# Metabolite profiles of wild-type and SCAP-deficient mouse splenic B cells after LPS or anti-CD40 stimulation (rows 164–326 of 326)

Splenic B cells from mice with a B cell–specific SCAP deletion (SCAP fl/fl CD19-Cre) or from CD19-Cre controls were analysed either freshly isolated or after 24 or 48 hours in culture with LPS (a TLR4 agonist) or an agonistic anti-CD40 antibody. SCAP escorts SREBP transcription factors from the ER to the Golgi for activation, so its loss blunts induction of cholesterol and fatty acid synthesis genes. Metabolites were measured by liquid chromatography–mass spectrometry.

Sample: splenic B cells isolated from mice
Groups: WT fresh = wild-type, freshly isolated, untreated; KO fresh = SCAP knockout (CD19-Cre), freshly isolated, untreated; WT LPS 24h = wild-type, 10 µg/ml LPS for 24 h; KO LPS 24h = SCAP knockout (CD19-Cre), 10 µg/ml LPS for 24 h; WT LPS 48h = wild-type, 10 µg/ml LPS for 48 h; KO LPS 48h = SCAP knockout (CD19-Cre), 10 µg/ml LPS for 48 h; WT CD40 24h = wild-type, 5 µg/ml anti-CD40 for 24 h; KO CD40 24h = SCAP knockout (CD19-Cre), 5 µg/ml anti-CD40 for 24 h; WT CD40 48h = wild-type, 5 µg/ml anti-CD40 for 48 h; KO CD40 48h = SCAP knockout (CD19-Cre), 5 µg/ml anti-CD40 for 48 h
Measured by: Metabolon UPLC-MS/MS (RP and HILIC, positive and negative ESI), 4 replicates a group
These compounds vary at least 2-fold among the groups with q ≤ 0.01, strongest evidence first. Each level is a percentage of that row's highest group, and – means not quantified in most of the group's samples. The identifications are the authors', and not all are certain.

| compound | WT fresh | KO fresh | WT LPS 24h | KO LPS 24h | WT LPS 48h | KO LPS 48h | WT CD40 24h | KO CD40 24h | WT CD40 48h | KO CD40 48h |
| --- | --- | --- | --- | --- | --- | --- | --- | --- | --- | --- |
| Galactitol | 100 | 95 | 18 | 21 | 11 | 12 | 23 | 20 | 13 | 12 |
| CAR 16:0 | 100 | 74 | 13 | 9 | 17 | 10 | 36 | 19 | 65 | 28 |
| PC 18:1/22:6 (tentative) | 64 | 63 | 76 | 95 | 24 | 88 | 100 | 100 | 49 | 67 |
| Arabitol or Xylitol | 94 | 100 | 60 | 42 | 37 | 18 | 81 | 27 | 87 | 19 |
| Malic acid | 28 | 25 | 100 | 83 | 50 | 70 | 72 | 83 | 65 | 74 |
| Phosphocholine | 100 | 87 | 55 | 72 | 23 | 63 | 96 | 96 | 96 | 98 |
| N6,N6,N6-Trimethyllysine | 100 | 89 | 29 | 38 | 47 | 36 | 24 | 29 | 28 | 26 |
| PC 18:0/18:2 (tentative) | 100 | 87 | 25 | 37 | 20 | 45 | 27 | 36 | 16 | 27 |
| N-Acetylasparagine | 25 | 12 | 34 | 63 | 77 | 85 | 80 | 89 | 92 | 100 |
| SM 18:0;O2/16:0 (tentative) | 28 | 32 | 46 | 88 | 28 | 72 | 69 | 100 | 56 | 65 |
| Citrulline | 100 | 81 | 29 | 34 | 22 | 38 | 33 | 37 | 25 | 37 |
| LPC 16:1 (tentative) | 21 | 21 | 100 | 38 | 84 | 69 | 36 | 27 | 83 | 39 |
| Methionine | 100 | 87 | 33 | 34 | 30 | 22 | 31 | 28 | 42 | 21 |
| 2-Hydroxyglutaric acid | 16 | 15 | 100 | 39 | 24 | 41 | 11 | 12 | 14 | 10 |
| Aspartic acid | 95 | 97 | 68 | 100 | 28 | 84 | 45 | 44 | 33 | 32 |
| Phenylalanine | 100 | 92 | 27 | 30 | 24 | 29 | 34 | 30 | 33 | 28 |
| PC 16:0/18:1 | 33 | 32 | 63 | 47 | 80 | 100 | 68 | 57 | 96 | 91 |
| S-Adenosylhomocysteine | 24 | 22 | 99 | 100 | 69 | 89 | 52 | 56 | 47 | 39 |
| SM 42:2;O2 (tentative) | 87 | 87 | 51 | 59 | 30 | 72 | 100 | 86 | 97 | 78 |
| 1-Methyladenosine | 100 | 82 | 31 | 47 | 37 | 13 | 12 | 20 | 25 | 12 |
| Methylphosphate | 98 | 78 | 98 | 65 | 100 | 55 | 49 | 42 | 56 | 27 |
| Sedoheptulose | 26 | 26 | 100 | 58 | 93 | 24 | 26 | 28 | 26 | 25 |
| PC 16:0/20:3 (tentative) | 75 | 64 | 61 | 70 | 25 | 100 | 73 | 79 | 49 | 83 |
| Glutamic acid | 45 | 39 | 100 | 79 | 30 | 53 | 71 | 63 | 54 | 42 |
| CoA-glutathione (tentative) | 83 | 84 | 90 | 89 | 14 | 52 | 100 | 99 | 71 | 47 |
| Choline | 66 | 55 | 100 | 58 | 46 | 51 | 38 | 29 | 59 | 38 |
| Ribitol | 18 | 18 | 80 | 100 | 39 | 20 | 56 | 20 | 53 | 29 |
| Ribulose or Xylulose | 22 | 22 | 100 | 38 | 60 | 21 | 22 | 24 | 22 | 21 |
| SM 41:2;O2 (tentative) | 25 | 28 | 53 | 30 | 30 | 45 | 92 | 42 | 100 | 48 |
| Spermine | 46 | 43 | 100 | 96 | 75 | 28 | 62 | 53 | 79 | 39 |
| S-Sulfocysteine | 100 | 72 | 21 | 19 | 18 | 19 | 21 | 22 | 21 | 19 |
| Threonine | 100 | 97 | 49 | 60 | 29 | 48 | 54 | 52 | 52 | 46 |
| Hexose diphosphate | 58 | 48 | 37 | 100 | 21 | 62 | 75 | 70 | 66 | 63 |
| PE 16:0/18:2 | 39 | 44 | 57 | 57 | 35 | 86 | 68 | 78 | 87 | 100 |
| Acetylphosphate | 97 | 100 | 22 | 74 | 6 | 67 | 71 | 62 | 56 | 52 |
| Indolelactic acid | 17 | 17 | 21 | 21 | 39 | 16 | 97 | 83 | 97 | 100 |
| LPE 18:2 (tentative) | 6 | 9 | 100 | 93 | 42 | 48 | 34 | 29 | 68 | 39 |
| Dimethylglycine | 100 | 84 | 21 | 24 | 17 | 8 | 20 | 32 | 22 | 22 |
| CDP-choline | 50 | 100 | 78 | 41 | 40 | 13 | 8 | 5 | 11 | 8 |
| Cysteinylglycine | 15 | 14 | 99 | 81 | 66 | 48 | 64 | 48 | 100 | 16 |
| Glycerophosphoglycerol | 100 | 83 | 61 | 57 | 65 | 51 | 34 | 32 | 56 | 63 |
| Allantoin | 100 | 71 | 43 | 43 | 29 | 35 | 41 | 46 | 41 | 34 |
| PC 16:0/18:2 | 100 | 93 | 47 | 50 | 35 | 76 | 57 | 60 | 54 | 68 |
| IMP | 19 | 15 | 86 | 100 | 40 | 5 | 49 | 36 | 60 | 28 |
| 2-Oxoglutaric acid | 48 | 41 | 100 | 81 | 38 | 56 | 55 | 50 | 49 | 40 |
| PI 18:0/20:4 | 93 | 82 | 41 | 47 | 27 | 100 | 56 | 54 | 52 | 73 |
| Pyridoxine | 13 | 13 | 100 | 13 | 46 | 13 | 14 | 15 | 13 | 13 |
| Hypotaurine | 60 | 49 | 85 | 43 | 92 | 47 | 83 | 39 | 100 | 34 |
| Ornithine | 33 | 30 | 58 | 100 | 66 | 84 | 77 | 94 | 75 | 77 |
| Pipecolic acid | 100 | 81 | 29 | 39 | 16 | 11 | 45 | 12 | 10 | 10 |
| CDP-ethanolamine | 57 | 47 | 69 | 65 | 30 | 50 | 100 | 71 | 68 | 47 |
| Inosine | 48 | 44 | 100 | 77 | 74 | 36 | 59 | 38 | 64 | 28 |
| MG 18:1 | 19 | 18 | 56 | 37 | 100 | 26 | 18 | 22 | 54 | 24 |
| Cysteine | 41 | 33 | 86 | 100 | 36 | 73 | 55 | 78 | 56 | 70 |
| PE P-16:0/20:4 (tentative) | 60 | 52 | 43 | 44 | 40 | 100 | 48 | 48 | 55 | 74 |
| Tryptophan | 100 | 90 | 40 | 48 | 32 | 45 | 47 | 46 | 41 | 40 |
| SM 34:1;O2 | 61 | 60 | 60 | 73 | 40 | 92 | 92 | 100 | 83 | 84 |
| Xanthosine | 54 | 53 | 100 | 30 | 21 | 17 | 79 | 60 | 42 | 33 |
| Xanthine | 97 | 100 | 24 | 27 | 18 | 32 | 24 | 22 | 19 | 20 |
| SM 18:1;O2/18:0 | 100 | 83 | 61 | 60 | 35 | 73 | 96 | 85 | 86 | 75 |
| UDP-galactose | 15 | 15 | 72 | 100 | 26 | 22 | 36 | 28 | 70 | 24 |
| PE 18:1/18:2 (tentative) | 31 | 44 | 49 | 58 | 28 | 82 | 96 | 100 | 85 | 90 |
| Glycerophosphoinositol (tentative) | 38 | 34 | 87 | 100 | 53 | 66 | 38 | 66 | 50 | 52 |
| Tyrosine | 100 | 90 | 37 | 45 | 30 | 41 | 41 | 44 | 43 | 40 |
| Glycerophosphocholine | 96 | 74 | 47 | 60 | 30 | 87 | 51 | 65 | 47 | 100 |
| Benzoic acid | 85 | 57 | 41 | 61 | 26 | 97 | 61 | 82 | 51 | 100 |
| SM 33:1;O2 (tentative) | 36 | 34 | 68 | 45 | 60 | 62 | 81 | 56 | 100 | 52 |
| 5-Aminovaleric acid | 17 | 18 | 47 | 34 | 30 | 16 | 96 | 100 | 50 | 18 |
| 4-Guanidinobutanoic acid | 19 | 19 | 56 | 26 | 100 | 18 | 33 | 26 | 72 | 21 |
| SM 40:2;O2 (tentative) | 48 | 53 | 57 | 58 | 33 | 77 | 100 | 81 | 84 | 66 |
| Erythronic acid (tentative) | 43 | 37 | 87 | 61 | 100 | 50 | 75 | 59 | 94 | 51 |
| Glycerophosphoethanolamine | 70 | 56 | 65 | 72 | 48 | 100 | 37 | 48 | 65 | 100 |
| LPC 18:0 | 66 | 43 | 100 | 53 | 53 | 55 | 31 | 28 | 39 | 34 |
| Glycerol 3-phosphate | 24 | 20 | 63 | 41 | 41 | 28 | 96 | 90 | 100 | 54 |
| UMP | 88 | 81 | 70 | 75 | 27 | 78 | 93 | 100 | 70 | 69 |
| Cytidine | 48 | 42 | 93 | 100 | 54 | 71 | 55 | 43 | 50 | 24 |
| LPC 18:2 | 100 | 44 | 79 | 37 | 18 | 20 | 22 | 23 | 21 | 20 |
| SM 38:1;O2 (tentative) | 100 | 87 | 55 | 53 | 34 | 54 | 82 | 70 | 76 | 60 |
| 2'-Deoxyadenosine | 96 | 100 | 24 | 8 | 21 | 7 | 26 | 9 | 9 | 15 |
| Nicotinamide riboside | 93 | 76 | 53 | 64 | 77 | 34 | 72 | 77 | 100 | 70 |
| Pantetheine | 20 | 20 | 100 | 57 | 84 | 19 | 21 | 22 | 33 | 35 |
| Glutathione | 44 | 31 | 86 | 81 | 56 | 64 | 89 | 78 | 100 | 62 |
| N-Formylmethionine | 21 | 21 | 65 | 50 | 100 | 35 | 42 | 35 | 83 | 52 |
| Hypoxanthine | 100 | 92 | 91 | 66 | 90 | 65 | 42 | 36 | 50 | 29 |
| Pyridoxine phosphate | 26 | 25 | 100 | 24 | 61 | 24 | 26 | 28 | 26 | 24 |
| N-Acetylglucosaminylasparagine | 100 | 86 | 46 | 59 | 50 | 48 | 55 | 54 | 52 | 38 |
| alpha-Tocopherol | 100 | 85 | 42 | 62 | 30 | 74 | 61 | 78 | 45 | 79 |
| Uracil | 10 | 37 | 47 | 63 | 39 | 100 | 10 | 10 | 10 | 9 |
| CoA | 12 | 12 | 100 | 63 | 25 | 12 | 63 | 32 | 96 | 13 |
| dAMP | 34 | 23 | 81 | 75 | 67 | 100 | 40 | 29 | 52 | 34 |
| HexCer 18:1;O2/18:0 | 30 | 26 | 44 | 50 | 40 | 72 | 36 | 34 | 100 | 59 |
| S-Nitrosoglutathione | 36 | 36 | 100 | 79 | 85 | 34 | 40 | 39 | 88 | 34 |
| UDP-N-acetylglucosamine or UDP-N-acetylgalactosamine | 21 | 24 | 47 | 100 | 41 | 80 | 42 | 57 | 49 | 79 |
| Ribonic acid | 47 | 33 | 64 | 35 | 100 | 37 | 58 | 37 | 87 | 31 |
| S-(1,2-Dicarboxyethyl)glutathione | 23 | 22 | 100 | 82 | 61 | 21 | 69 | 58 | 62 | 35 |
| CMP | 53 | 38 | 45 | 67 | 24 | 76 | 71 | 100 | 56 | 68 |
| Guanosine | 86 | 77 | 100 | 78 | 86 | 60 | 52 | 46 | 54 | 35 |
| SM 18:1;O2/24:0 | 71 | 56 | 55 | 32 | 73 | 80 | 70 | 43 | 100 | 86 |
| PC 14:0/20:4 (tentative) | 100 | 99 | 55 | 63 | 37 | 73 | 80 | 91 | 53 | 52 |
| Pseudouridine | 100 | 81 | 56 | 55 | 53 | 45 | 30 | 31 | 29 | 30 |
| N-Acetylarginine | 42 | 50 | 58 | 78 | 84 | 69 | 84 | 96 | 100 | 76 |
| 1-Pyrroline-5-carboxylic acid | 15 | 15 | 54 | 100 | 52 | 15 | 17 | 17 | 35 | 16 |
| Adenylosuccinic acid | 22 | 45 | 59 | 86 | 13 | 10 | 97 | 26 | 91 | 100 |
| S-Methylglutathione | 39 | 39 | 82 | 100 | 57 | 47 | 48 | 50 | 71 | 23 |
| Creatinine | 39 | 35 | 100 | 90 | 71 | 95 | 97 | 98 | 88 | 76 |
| Erythritol | 27 | 26 | 98 | 100 | 70 | 25 | 45 | 81 | 83 | 25 |
| SM 36:0;O2 (tentative) | 48 | 42 | 63 | 90 | 38 | 67 | 92 | 100 | 80 | 76 |
| 4-Hydroxynonenal-glutathione | 100 | 31 | 10 | 43 | 23 | 95 | 71 | 61 | 48 | 88 |
| Glycine | 81 | 73 | 44 | 65 | 51 | 90 | 77 | 82 | 78 | 100 |
| Sedoheptulose 7-phosphate | 29 | 18 | 46 | 100 | 25 | 36 | 24 | 25 | 38 | 25 |
| Quinolinic acid | 50 | 40 | 58 | 79 | 32 | 60 | 100 | 100 | 64 | 65 |
| Cholesterol | 68 | 69 | 67 | 43 | 61 | 68 | 76 | 50 | 100 | 52 |
| CAR 18:1 | 100 | 63 | 8 | 8 | 7 | 8 | 8 | 9 | 45 | 8 |
| Cytosine | 100 | 87 | 39 | 57 | 29 | 68 | 27 | 39 | 24 | 45 |
| Valine | 100 | 73 | 35 | 38 | 31 | 32 | 42 | 38 | 42 | 30 |
| SM 36:2;O2 | 17 | 28 | 74 | 41 | 57 | 76 | 91 | 50 | 100 | 43 |
| Sulfate (tentative) | 43 | 31 | 44 | 55 | 40 | 100 | 61 | 93 | 55 | 82 |
| Citric acid | 100 | 91 | 100 | 97 | 67 | 77 | 79 | 71 | 74 | 44 |
| Leucine | 100 | 87 | 43 | 50 | 37 | 47 | 50 | 49 | 50 | 47 |
| Pyridoxamine | 32 | 37 | 100 | 38 | 72 | 71 | 33 | 27 | 41 | 36 |
| N2,N2-Dimethylguanosine | 19 | 19 | 100 | 20 | 96 | 18 | 19 | 21 | 19 | 18 |
| 1-Methyl-5-imidazoleacetic acid | 31 | 30 | 91 | 89 | 73 | 29 | 100 | 63 | 84 | 43 |
| N-Glycolylneuraminic acid | 69 | 66 | 48 | 100 | 53 | 70 | 64 | 99 | 83 | 85 |
| HexCer 38:1;O2 (tentative) | 49 | 38 | 43 | 40 | 45 | 53 | 43 | 31 | 100 | 53 |
| Thiamine | 30 | 46 | 84 | 78 | 100 | 22 | 55 | 21 | 54 | 19 |
| Aconitic acid | 100 | 91 | 94 | 91 | 62 | 78 | 73 | 61 | 69 | 38 |
| UDP-glucose | 33 | 31 | 76 | 100 | 32 | 44 | 45 | 39 | 70 | 39 |
| Histidine | 100 | 87 | 48 | 56 | 40 | 47 | 53 | 50 | 58 | 53 |
| Arabonic acid or Xylonic acid | 90 | 100 | 40 | 25 | 25 | 13 | 39 | 36 | 24 | 28 |
| TMP | 18 | 18 | 30 | 68 | 50 | 85 | 82 | 45 | 100 | 63 |
| LPI 18:0 | 14 | 14 | 66 | 14 | 100 | 35 | 17 | 13 | 36 | 31 |
| 3-Methylcytidine | 37 | 37 | 38 | 35 | 100 | 35 | 38 | 40 | 37 | 35 |
| N-Acetylalanine | 100 | 89 | 92 | 50 | 84 | 61 | 59 | 47 | 84 | 47 |
| Riboflavin | 38 | 38 | 95 | 100 | 85 | 36 | 39 | 41 | 38 | 36 |
| gamma-Glutamylglutamic acid | 92 | 100 | 16 | 22 | 50 | 15 | 18 | 17 | 39 | 22 |
| DG 18:0/20:4 (tentative) | 21 | 21 | 12 | 30 | 35 | 58 | 28 | 98 | 81 | 100 |
| 3'-AMP | 100 | 97 | 53 | 83 | 39 | 10 | 74 | 73 | 68 | 11 |
| Uridine | 86 | 80 | 100 | 93 | 54 | 70 | 78 | 58 | 66 | 40 |
| GDP-fucose | 38 | 37 | 54 | 36 | 100 | 36 | 39 | 41 | 96 | 36 |
| PC P-16:0/16:1 (tentative) | 40 | 40 | 46 | 38 | 100 | 38 | 40 | 43 | 41 | 38 |
| Adenosine | 78 | 79 | 97 | 89 | 92 | 100 | 60 | 55 | 63 | 41 |
| 5-Methylcytidine | 79 | 50 | 98 | 100 | 89 | 30 | 32 | 35 | 45 | 30 |
| SM 18:2;O2/24:2 (tentative) | 21 | 21 | 53 | 39 | 18 | 20 | 100 | 55 | 59 | 22 |
| 3'-UMP | 85 | 100 | 29 | 27 | 25 | 27 | 29 | 31 | 29 | 27 |
| Phosphopantetheine | 16 | 16 | 89 | 100 | 64 | 15 | 16 | 52 | 65 | 49 |
| Phosphate | 100 | 66 | 50 | 62 | 36 | 95 | 69 | 98 | 55 | 72 |
| N6-Carbamoylthreonyladenosine | 36 | 35 | 49 | 85 | 100 | 34 | 36 | 39 | 37 | 34 |
| Homostachydrine (tentative) | 39 | 32 | 99 | 85 | 66 | 53 | 100 | 89 | 74 | 64 |
| Adenine | 100 | 68 | 84 | 70 | 41 | 67 | 54 | 55 | 35 | 60 |
| Imidazolelactic acid | 38 | 38 | 61 | 36 | 100 | 36 | 57 | 42 | 86 | 41 |
| 3-Methylglutaconic acid | 45 | 44 | 66 | 42 | 100 | 42 | 45 | 48 | 45 | 42 |
| Imidazolepropionic acid | 33 | 36 | 64 | 40 | 100 | 45 | 40 | 81 | 71 | 59 |
| Hippuric acid | 22 | 22 | 61 | 56 | 59 | 99 | 97 | 100 | 72 | 35 |
| UDP | 53 | 67 | 26 | 37 | 22 | 89 | 41 | 100 | 67 | 41 |
| SM 35:1;O2 | 46 | 50 | 68 | 56 | 34 | 69 | 100 | 75 | 84 | 63 |
| Mannose | 42 | 41 | 100 | 68 | 99 | 45 | 42 | 58 | 57 | 58 |
| Hydroxy-N6,N6,N6-trimethyllysine (tentative) | 31 | 47 | 100 | 89 | 65 | 50 | 76 | 70 | 90 | 47 |
| PC P-16:0/18:1 (tentative) | 46 | 45 | 83 | 43 | 100 | 54 | 46 | 49 | 67 | 43 |
| GMP | 100 | 85 | 54 | 73 | 47 | 68 | 67 | 67 | 72 | 61 |
| FA 20:1 | 49 | 46 | 65 | 43 | 93 | 71 | 48 | 55 | 100 | 98 |
| N-Acetylcysteine | 35 | 35 | 99 | 100 | 60 | 76 | 35 | 38 | 64 | 85 |
| Methionine sulfone | 92 | 100 | 77 | 89 | 64 | 48 | 67 | 87 | 87 | 43 |
| PG 18:0/18:1 | 100 | 82 | 39 | 49 | 36 | 50 | 49 | 49 | 61 | 43 |